Title: Proteome of Streptomyces rimosus mycelium across submerged growth phases [1-288 of 577]

Streptomyces rimosus is the industrial source of the antibiotic oxytetracycline. Here, mycelium of the wild-type strain was grown in a liquid medium optimised for antibiotic production and harvested at about 15 h (an exponential-phase growth arrest), 35 h (late exponential phase, as growth slows) and 85 h (late stationary phase, when pellets fragment and antibiotic accumulates). Proteins from the three time points were labelled with light, intermediate and heavy dimethyl tags and measured together.

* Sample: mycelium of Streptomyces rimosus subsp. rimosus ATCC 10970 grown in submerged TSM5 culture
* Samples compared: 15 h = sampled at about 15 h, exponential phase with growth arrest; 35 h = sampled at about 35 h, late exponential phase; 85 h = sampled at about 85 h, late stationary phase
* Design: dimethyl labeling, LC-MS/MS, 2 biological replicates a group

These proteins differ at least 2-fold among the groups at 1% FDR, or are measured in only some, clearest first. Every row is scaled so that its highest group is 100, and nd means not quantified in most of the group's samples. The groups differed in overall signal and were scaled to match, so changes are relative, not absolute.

gene_or_accession,name,15 h,35 h,85 h
rpsT,30S ribosomal protein S20,100,81,3
CP048261.1_prot_QST79520.1_884,NAD(P)H-dependent oxidoreductase,3,9,100
sfnG,dimethyl sulfone monooxygenase SfnG,7,3,100
CP048261.1_prot_QST81894.1_3659,type Z 30S ribosomal protein S14,100,64,2
rpmI,50S ribosomal protein L35,100,47,1
CP048261.1_prot_QST82500.1_4363,hypothetical protein,100,29,3
CP048261.1_prot_QST84298.1_6455,PRC-barrel domain containing protein,4,11,100
CP048262.1_prot_QST86576.1_58,SDR family oxidoreductase,4,4,100
CP048261.1_prot_QST84035.1_6143,2OG-Fe dioxygenase family protein,4,6,100
CP048261.1_prot_QST81177.1_2832,DUF742 domain-containing protein,100,74,3
CP048262.1_prot_QST86555.1_31,SfnB family sulfur acquisition oxidoreductase,4,3,100
CP048261.1_prot_QST85254.1_7625,YncE family protein,4,5,100
rpmG,50S ribosomal protein L33,100,44,6
rpmB,50S ribosomal protein L28,100,52,4
rplD,50S ribosomal protein L4,100,75,6
CP048262.1_prot_QST86560.1_37,CsbD family protein,100,38,4
CP048261.1_prot_QST82907.1_4830,MoaD/ThiS family protein,6,7,100
CP048261.1_prot_QST84713.1_6949,NADP-dependent succinic semialdehyde dehydrogenase,4,11,100
CP048261.1_prot_QST86338.1_6540,hemin transporter,100,78,7
thiC,phosphomethylpyrimidine synthase ThiC,6,5,100
CP048261.1_prot_QST80324.1_1821,prolyl oligopeptidase family serine peptidase,6,10,100
rplX,50S ribosomal protein L24,100,80,7
CP048261.1_prot_QST85172.1_7533,nuclear transport factor 2 family protein,2,14,100
CP048261.1_prot_QST79785.1_1196,antitoxin,5,100,43
CP048261.1_prot_QST81613.1_3339,FmdB family transcriptional regulator,100,52,3
CP048261.1_prot_QST84032.1_6140,iron-containing redox enzyme family protein,6,11,100
CP048261.1_prot_QST80908.1_2501,hypothetical protein,6,14,100
CP048261.1_prot_QST84955.1_7238,VOC family protein,5,21,100
CP048261.1_prot_QST82906.1_4829,threonine synthase,9,9,100
CP048261.1_prot_QST79523.1_887,hypothetical protein,5,14,100
CP048261.1_prot_QST80322.1_1819,glyoxalase,7,26,100
CP048261.1_prot_QST83688.1_5737,proline dehydrogenase,100,73,9
CP048261.1_prot_QST85381.1_7784,LLM class F420-dependent oxidoreductase,7,17,100
CP048261.1_prot_QST84264.1_6415,glutathione-dependent formaldehyde dehydrogenase,6,15,100
CP048261.1_prot_QST82253.1_4079,UDP-glucose/GDP-mannose dehydrogenase family protein,9,6,100
CP048261.1_prot_QST84265.1_6416,LLM class F420-dependent oxidoreductase,6,20,100
CP048261.1_prot_QST79522.1_886,SDR family oxidoreductase,8,26,100
CP048261.1_prot_QST79941.1_1379,hypothetical protein,6,22,100
CP048261.1_prot_QST79521.1_885,SDR family oxidoreductase,4,9,100
CP048261.1_prot_QST80589.1_2129,aminotransferase class V-fold PLP-dependent enzyme,12,6,100
CP048261.1_prot_QST84223.1_6369,ATP-grasp domain-containing protein,7,18,100
CP048261.1_prot_QST80313.1_1810,hypothetical protein,7,30,100
CP048262.1_prot_QST86556.1_32,LLM class flavin-dependent oxidoreductase,9,4,100
CP048261.1_prot_QST79585.1_962,catalase,6,19,100
CP048261.1_prot_QST82702.1_4598,methyltransferase domain-containing protein,10,13,100
iolC,5-dehydro-2-deoxygluconokinase,7,59,100
CP048261.1_prot_QST79762.1_1164,zinc-binding dehydrogenase,10,11,100
CP048261.1_prot_QST84224.1_6370,CocE/NonD family hydrolase,8,15,100
CP048261.1_prot_QST79588.1_965,hypothetical protein,7,19,100
CP048261.1_prot_QST80928.1_2525,TetR family transcriptional regulator,100,30,7
CP048261.1_prot_QST84262.1_6413,HAD family hydrolase,7,30,100
CP048261.1_prot_QST83756.1_5810,cytosine permease,100,55,4
CP048261.1_prot_QST79600.1_984,GNAT family N-acetyltransferase,9,25,100
CP048261.1_prot_QST84218.1_6361,carbamoyltransferase,7,26,100
CP048261.1_prot_QST84775.1_7017,NAD(P)/FAD-dependent oxidoreductase,10,21,100
CP048261.1_prot_QST82100.1_3902,DUF3073 domain-containing protein,100,78,9
CP048262.1_prot_QST86573.1_55,TetR family transcriptional regulator,13,11,100
CP048261.1_prot_QST84754.1_6996,dodecin family protein,7,18,100
CP048262.1_prot_QST86566.1_44,M28 family peptidase,11,5,100
CP048261.1_prot_QST83853.1_5922,hypothetical protein,100,38,10
ectA,diaminobutyrate acetyltransferase,100,58,10
CP048261.1_prot_QST80319.1_1816,hypothetical protein,12,34,100
CP048261.1_prot_QST82002.1_3784,hypothetical protein,9,20,100
CP048261.1_prot_QST81140.1_2785,acyl-ACP desaturase,100,35,12
CP048261.1_prot_QST80302.1_1799,S8 family serine peptidase,9,11,100
CP048261.1_prot_QST80307.1_1804,DEDDh family exonuclease,100,38,9
rpsK,30S ribosomal protein S11,100,66,8
CP048261.1_prot_QST83457.1_5469,hypothetical protein,5,7,100
rpmA,50S ribosomal protein L27,100,80,11
CP048261.1_prot_QST81836.1_3596,glycerol-3-phosphate dehydrogenase/oxidase,12,32,100
pflB,formate C-acetyltransferase,100,95,13
CP048261.1_prot_QST84776.1_7018,transketolase,8,15,100
CP048261.1_prot_6320,indole-3-glycerol phosphate synthase,14,36,100
CP048261.1_prot_QST83849.1_5918,WXG100 family type VII secretion target,100,73,14
CP048261.1_prot_QST85251.1_7622,iron-siderophore ABC transporter substrate-binding protein,15,11,100
CP048261.1_prot_QST84261.1_6412,thiamine pyrophosphate-requiring protein,12,23,100
CP048261.1_prot_QST84954.1_7237,CBS domain-containing protein,5,23,100
CP048262.1_prot_QST86577.1_59,NAD(P)-binding protein,7,8,100
CP048261.1_prot_QST83947.1_6029,hypothetical protein,100,31,12
rplJ,50S ribosomal protein L10,100,76,15
rplL,50S ribosomal protein L7/L12,100,57,5
rplC,50S ribosomal protein L3,100,79,11
rpsJ,30S ribosomal protein S10,100,71,12
CP048261.1_prot_QST85666.1_960,VOC family protein,15,43,100
CP048261.1_prot_QST79569.1_941,endonuclease/exonuclease/phosphatase family protein,11,11,100
CP048261.1_prot_QST84392.1_6561,cold-shock protein,100,67,11
CP048261.1_prot_QST85253.1_7624,non-ribosomal peptide synthetase,18,11,100
CP048261.1_prot_QST85123.1_7473,GAF and ANTAR domain-containing protein,14,24,100
CP048261.1_prot_QST79873.1_1301,NAD(P)-binding protein,100,64,10
CP048261.1_prot_QST79994.1_1435,N-acetyl-gamma-glutamyl-phosphate reductase,100,62,14
CP048261.1_prot_QST82315.1_4152,DUF3566 domain-containing protein,89,100,12
rpsQ,30S ribosomal protein S17,100,78,9
CP048261.1_prot_QST80464.1_1988,hypothetical protein,100,78,10
ruvX,Holliday junction resolvase RuvX,100,90,12
CP048262.1_prot_QST86559.1_36,M1 family peptidase,11,13,100
CP048261.1_prot_QST82877.1_4796,CarD family transcriptional regulator,100,34,12
CP048261.1_prot_QST84816.1_7061,long-chain fatty acid--CoA ligase,9,7,100
CP048261.1_prot_QST84911.1_7184,DUF2510 domain-containing protein,100,60,8
CP048261.1_prot_QST79499.1_860,ornithine decarboxylase,11,18,100
rplT,50S ribosomal protein L20,100,68,17
CP048261.1_prot_QST80287.1_1783,histidine phosphatase family protein,16,28,100
CP048261.1_prot_QST86367.1_6749,"L,D-transpeptidase",100,85,10
CP048261.1_prot_QST83909.1_5987,cold-shock protein,100,95,16
wrbA,NAD(P)H:quinone oxidoreductase,12,25,100
CP048261.1_prot_QST80316.1_1813,Asp23/Gls24 family envelope stress response protein,10,30,100
CP048261.1_prot_QST80882.1_2471,HAD-IA family hydrolase,83,100,14
ald,alanine dehydrogenase,65,100,17
ectB,diaminobutyrate--2-oxoglutarate transaminase,100,43,10
CP048261.1_prot_QST84263.1_6414,SDR family oxidoreductase,7,10,100
CP048261.1_prot_QST81569.1_3282,hypothetical protein,13,100,12
CP048261.1_prot_QST79689.1_1083,hypothetical protein,100,75,10
CP048261.1_prot_QST85677.1_1082,hypothetical protein,100,85,11
CP048262.1_prot_QST86578.1_60,amino acid adenylation domain-containing protein,9,9,100
CP048261.1_prot_QST80675.1_2234,DsbA family protein,9,11,100
CP048261.1_prot_QST84909.1_7182,hypothetical protein,100,35,11
CP048261.1_prot_QST83852.1_5921,hypothetical protein,100,48,11
CP048261.1_prot_QST84332.1_6495,helix-turn-helix transcriptional regulator,13,34,100
argJ,bifunctional glutamate N-acetyltransferase/amino-acid acetyltransferase ArgJ,100,68,17
CP048261.1_prot_QST85815.1_2176,DUF4240 domain-containing protein,12,18,100
CP048261.1_prot_QST86422.1_7190,DNA alkylation repair protein,15,29,100
CP048261.1_prot_QST86239.1_5796,cell division initiation protein,100,61,10
CP048261.1_prot_QST83889.1_5962,PPOX class F420-dependent oxidoreductase,16,43,100
asnB,asparagine synthase (glutamine-hydrolyzing),11,24,100
CP048261.1_prot_QST85173.1_7534,AMP-binding protein,31,13,100
CP048261.1_prot_QST83790.1_5853,thiamine ABC transporter substrate-binding protein,13,17,100
CP048261.1_prot_QST86018.1_3819,beta-phosphoglucomutase family hydrolase,16,41,100
CP048261.1_prot_QST82177.1_3996,AAA family ATPase,100,60,15
CP048261.1_prot_QST85442.1_7865,DUF4073 domain-containing protein,19,13,100
CP048261.1_prot_QST80048.1_1499,ABC transporter permease subunit,100,53,12
rplK,50S ribosomal protein L11,100,75,20
msrA,peptide-methionine (S)-S-oxide reductase MsrA,15,17,100
CP048261.1_prot_QST79209.1_530,DUF3140 domain-containing protein,10,41,100
rpsF,30S ribosomal protein S6,100,81,11
CP048261.1_prot_QST82223.1_4046,VWA domain-containing protein,100,44,15
ccrA,crotonyl-CoA carboxylase/reductase,16,14,100
CP048261.1_prot_QST84460.1_6635,NADP-dependent oxidoreductase,14,23,100
argG,argininosuccinate synthase,100,73,20
CP048261.1_prot_2834,sensor histidine kinase,100,63,11
rpsS,30S ribosomal protein S19,100,82,20
glmS,glutamine--fructose-6-phosphate transaminase (isomerizing),100,75,17
CP048261.1_prot_QST86016.1_3802,FAD-dependent oxidoreductase,91,100,15
CP048261.1_prot_QST78982.1_246,aspartate aminotransferase family protein,10,15,100
CP048261.1_prot_QST82838.1_4750,sulfurtransferase,21,19,100
CP048261.1_prot_QST81204.1_2865,Gfo/Idh/MocA family oxidoreductase,9,15,100
rpmH,50S ribosomal protein L34,100,71,16
CP048261.1_prot_QST84217.1_6360,glycosyltransferase,12,19,100
CP048261.1_prot_QST80075.1_1528,ABC transporter substrate-binding protein,100,88,15
CP048261.1_prot_5154,ATP-binding cassette domain-containing protein,16,25,100
CP048261.1_prot_QST83827.1_5895,acyl-CoA dehydrogenase,13,34,100
CP048261.1_prot_QST81953.1_3727,outer membrane lipoprotein carrier protein LolA,25,14,100
CP048261.1_prot_QST83541.1_5570,ATP-binding cassette domain-containing protein,15,45,100
CP048261.1_prot_QST84511.1_6698,SDR family oxidoreductase,14,10,100
rplU,50S ribosomal protein L21,100,80,14
CP048261.1_prot_QST80050.1_1502,siderophore-interacting protein,20,20,100
CP048261.1_prot_QST80166.1_1636,"homogentisate 1,2-dioxygenase",19,29,100
CP048261.1_prot_QST85888.1_2732,hypothetical protein,10,100,53
radA,DNA repair protein RadA,100,48,10
CP048261.1_prot_QST80988.1_2604,general stress protein,79,100,10
CP048261.1_prot_QST81432.1_3128,mannose-6-phosphate isomerase,19,34,100
CP048261.1_prot_QST81222.1_2888,NAD-dependent malic enzyme,14,14,100
CP048261.1_prot_QST84640.1_6857,RNA-binding transcriptional accessory protein,100,67,21
CP048261.1_prot_QST84405.1_6574,NAD(P)/FAD-dependent oxidoreductase,18,30,100
CP048261.1_prot_QST83850.1_5919,WXG100 family type VII secretion target,100,68,11
CP048261.1_prot_QST84259.1_6409,3-phosphoesterase,11,32,100
CP048261.1_prot_QST82102.1_3904,amidophosphoribosyltransferase,100,60,22
CP048261.1_prot_QST83231.1_5212,peroxiredoxin,100,58,11
CP048261.1_prot_QST80192.1_1674,ABC transporter permease,15,27,100
CP048261.1_prot_QST84978.1_7268,alpha/beta hydrolase,14,29,100
CP048261.1_prot_QST80520.1_2051,alkaline phosphatase,18,17,100
CP048261.1_prot_QST85919.1_2953,peptidase,52,100,18
CP048261.1_prot_QST79979.1_1420,argininosuccinate synthase,100,31,15
CP048261.1_prot_QST86011.1_3775,UbiX family flavin prenyltransferase,100,71,15
CP048261.1_prot_QST85689.1_1182,PTS fructose transporter subunit IIA,15,32,100
rplR,50S ribosomal protein L18,100,74,14
CP048261.1_prot_QST79010.1_279,TetR/AcrR family transcriptional regulator,22,100,12
CP048261.1_prot_QST81999.1_3780,PLDc_N domain-containing protein,100,86,14
nuoF,NADH-quinone oxidoreductase subunit NuoF,16,72,100
CP048261.1_prot_QST81195.1_2854,CoA-acylating methylmalonate-semialdehyde dehydrogenase,18,21,100
CP048261.1_prot_QST83389.1_5390,ribonucleotide-diphosphate reductase subunit beta,100,59,15
CP048261.1_prot_QST79647.1_1035,aminotransferase class IV family protein,18,25,100
CP048261.1_prot_QST80559.1_2094,thiazole synthase,13,20,100
CP048261.1_prot_QST83127.1_5087,DUF2945 domain-containing protein,28,100,11
CP048261.1_prot_QST85719.1_1416,bifunctional metallophosphatase/5-nucleotidase,20,22,100
CP048261.1_prot_QST80974.1_2587,pyridoxal-phosphate dependent enzyme,16,20,100
CP048261.1_prot_QST83513.1_5540,serine hydroxymethyltransferase,14,54,100
CP048261.1_prot_QST84389.1_6557,FAD-dependent oxidoreductase,15,29,100
rplB,50S ribosomal protein L2,100,70,15
rplW,50S ribosomal protein L23,100,71,12
CP048261.1_prot_QST84231.1_6377,ABC transporter substrate-binding protein,21,12,100
CP048261.1_prot_QST82343.1_4180,inositol-3-phosphate synthase,100,89,25
alaS,alanine--tRNA ligase,100,87,25
CP048261.1_prot_QST86510.1_7842,nitroreductase family deazaflavin-dependent oxidoreductase,24,43,100
CP048261.1_prot_QST85896.1_2798,2Fe-2S iron-sulfur cluster binding domain-containing protein,12,39,100
CP048261.1_prot_QST80569.1_2105,2-hydroxyacid dehydrogenase,19,67,100
CP048261.1_prot_QST82936.1_4863,DUF3027 domain-containing protein,100,86,18
CP048261.1_prot_QST86469.1_7535,methyltransferase,23,12,100
arc,proteasome ATPase,24,42,100
CP048261.1_prot_QST82827.1_4738,asparaginase,100,82,23
CP048261.1_prot_QST82330.1_4167,ParB/RepB/Spo0J family partition protein,67,100,24
CP048261.1_prot_QST79212.1_533,ribonuclease HI,100,61,16
CP048261.1_prot_QST84872.1_7131,FAD-binding oxidoreductase,17,57,100
cobG,precorrin-3B synthase,100,83,14
CP048261.1_prot_QST84667.1_6888,aspartate aminotransferase family protein,23,66,100
CP048261.1_prot_QST80317.1_1814,hypothetical protein,16,34,100
CP048261.1_prot_QST86005.1_3746,NADH-quinone oxidoreductase subunit C,20,100,99
CP048261.1_prot_QST80083.1_1536,hypothetical protein,22,15,100
CP048261.1_prot_QST79970.1_1410,HAD family hydrolase,83,100,24
CP048261.1_prot_QST82277.1_4106,2-oxo acid dehydrogenase subunit E2,14,19,100
CP048261.1_prot_QST82218.1_4040,ATP-dependent DNA ligase,18,29,100
CP048261.1_prot_QST81127.1_2772,DsbA family protein,14,18,100
CP048261.1_prot_QST84717.1_6954,DUF1990 domain-containing protein,20,18,100
CP048261.1_prot_QST84706.1_6941,phosphoketolase family protein,20,34,100
CP048261.1_prot_QST80840.1_2423,hypothetical protein,100,77,20
CP048261.1_prot_QST84300.1_6457,AMP-binding protein,16,33,100
hemG,protoporphyrinogen oxidase,82,100,20
CP048261.1_prot_QST79553.1_924,hypothetical protein,18,44,100
CP048261.1_prot_QST82393.1_4240,LLM class flavin-dependent oxidoreductase,100,78,17
CP048261.1_prot_QST85953.1_3291,peptidase S41,18,19,100
CP048261.1_prot_QST84196.1_6333,hypothetical protein,100,61,17
CP048261.1_prot_QST80202.1_1684,DUF1684 domain-containing protein,58,16,100
CP048261.1_prot_QST79503.1_865,hypothetical protein,19,14,100
CP048261.1_prot_QST81485.1_3190,diaminopimelate decarboxylase,16,34,100
cobT,nicotinate-nucleotide--dimethylbenzimidazole phosphoribosyltransferase,100,73,20
CP048261.1_prot_QST80936.1_2538,ketoacyl-ACP synthase III,100,68,23
CP048261.1_prot_QST82128.1_3936,SAM-dependent DNA methyltransferase,100,81,26
rplI,50S ribosomal protein L9,100,84,18
CP048261.1_prot_QST79423.1_769,hypothetical protein,19,26,100
CP048261.1_prot_QST83543.1_5572,hypothetical protein,100,74,24
cysC,adenylyl-sulfate kinase,24,17,100
CP048261.1_prot_QST81082.1_2718,LCP family protein,100,29,15
rpmE,50S ribosomal protein L31,100,81,19
CP048261.1_prot_QST86038.1_3965,MerR family transcriptional regulator,16,24,100
CP048261.1_prot_QST85612.1_421,EF-hand domain-containing protein,24,100,68
iolB,5-deoxy-glucuronate isomerase,21,30,100
CP048261.1_prot_QST79257.1_579,SDR family oxidoreductase,21,72,100
CP048261.1_prot_QST80491.1_2019,TIGR03085 family protein,25,47,100
CP048261.1_prot_QST83582.1_5614,catalase,16,15,100
CP048261.1_prot_QST85000.1_7299,hypothetical protein,23,30,100
CP048261.1_prot_QST79950.1_1389,CGNR zinc finger domain-containing protein,20,14,100
CP048261.1_prot_QST83710.1_5762,HAMP domain-containing protein,100,47,16
CP048261.1_prot_QST83390.1_5391,ribonucleoside-diphosphate reductase subunit alpha,100,23,18
rplM,50S ribosomal protein L13,100,90,19
CP048261.1_prot_QST82073.1_3868,aldo/keto reductase,25,44,100
narI,respiratory nitrate reductase subunit gamma,100,90,22
sbnB,"2,3-diaminopropionate biosynthesis protein SbnB",26,23,100
CP048262.1_prot_QST86696.1_204,hypothetical protein,16,22,100
CP048261.1_prot_QST82480.1_4340,PAS domain-containing protein,100,51,17
CP048261.1_prot_QST79624.1_1010,D-alanine--D-alanine ligase,100,86,22
CP048261.1_prot_QST83598.1_5632,aldo/keto reductase,19,16,100
CP048261.1_prot_QST79845.1_1270,hypothetical protein,56,100,15
CP048261.1_prot_QST83246.1_5228,class II fumarate hydratase,26,40,100
CP048261.1_prot_QST84422.1_6593,phosphatidylserine decarboxylase,100,60,19
CP048261.1_prot_QST80284.1_1780,FHA domain-containing protein,100,68,21
CP048261.1_prot_QST84644.1_6861,DJ-1/PfpI family protein,18,24,100
CP048261.1_prot_QST82589.1_4468,response regulator transcription factor,85,100,27
CP048261.1_prot_QST84888.1_7153,YjbQ family protein,23,54,100
CP048261.1_prot_QST80244.1_1733,NUDIX hydrolase,24,42,100
CP048261.1_prot_QST81480.1_3184,urocanate hydratase,21,100,44
CP048261.1_prot_QST84916.1_7189,NADH:flavin oxidoreductase/NADH oxidase,100,80,26
CP048261.1_prot_QST84100.1_6214,3 terminal RNA ribose 2-O-methyltransferase Hen1,100,57,22
CP048261.1_prot_QST79969.1_1409,ATP-binding cassette domain-containing protein,100,56,24
CP048261.1_prot_QST83255.1_5239,ROK family protein,17,31,100
rplP,50S ribosomal protein L16,100,80,21
rplS,50S ribosomal protein L19,100,78,23
CP048261.1_prot_QST86156.1_5082,ABC transporter ATP-binding protein,100,66,25
CP048261.1_prot_QST78966.1_227,dimodular nonribosomal peptide synthase,19,29,100
CP048261.1_prot_QST82029.1_3818,glycoside hydrolase family 65 protein,25,56,100
CP048261.1_prot_QST80927.1_2524,MFS transporter,100,62,18
CP048261.1_prot_QST84235.1_6381,phosphoadenylyl-sulfate reductase,38,18,100
rplO,50S ribosomal protein L15,100,83,18
CP048261.1_prot_QST86316.1_6362,SDR family oxidoreductase,18,26,100
rplE,50S ribosomal protein L5,100,83,21
CP048261.1_prot_QST81027.1_2652,isoprenyl transferase,100,82,25
CP048261.1_prot_QST84232.1_6378,sulfate adenylyltransferase,33,27,100
CP048261.1_prot_QST81775.1_3524,LLM class F420-dependent oxidoreductase,19,31,100
rplN,50S ribosomal protein L14,100,80,26
CP048261.1_prot_QST83148.1_5114,gamma-glutamylcyclotransferase,26,47,100
CP048261.1_prot_QST83133.1_5094,adenosine deaminase,100,68,23
CP048261.1_prot_QST82109.1_3912,ABC transporter ATP-binding protein,100,85,22
CP048261.1_prot_QST81199.1_2859,TIM barrel protein,20,40,100
CP048261.1_prot_QST83372.1_5371,hypothetical protein,28,95,100
CP048261.1_prot_QST83700.1_5750,acyl-CoA carboxylase subunit beta,100,71,24
CP048261.1_prot_QST80970.1_2583,YtxH domain-containing protein,24,36,100
CP048261.1_prot_QST81436.1_3132,DUF3499 domain-containing protein,100,57,23
CP048261.1_prot_QST80068.1_1520,proteasome accessory factor PafA2,28,46,100
CP048261.1_prot_QST81916.1_3682,30S ribosomal protein S12,100,78,21
CP048261.1_prot_QST81899.1_3664,50S ribosomal protein L29,100,82,29
CP048261.1_prot_QST79938.1_1376,CDP-alcohol phosphatidyltransferase family protein,100,57,22

Ribosomal proteins such as S20, L35, L33, L28, L4 and L24 are highest at 15 h and drop to a few percent of that level by 85 h, as expected when growth stops. Proteins peaking at 85 h include the dimethyl sulfone monooxygenase SfnG and an SfnB-family sulfur-acquisition oxidoreductase, enzymes that scavenge sulfur from organosulfur compounds and are usually induced when sulfate runs short, along with several oxidoreductases and the thiamine-biosynthesis enzyme ThiC.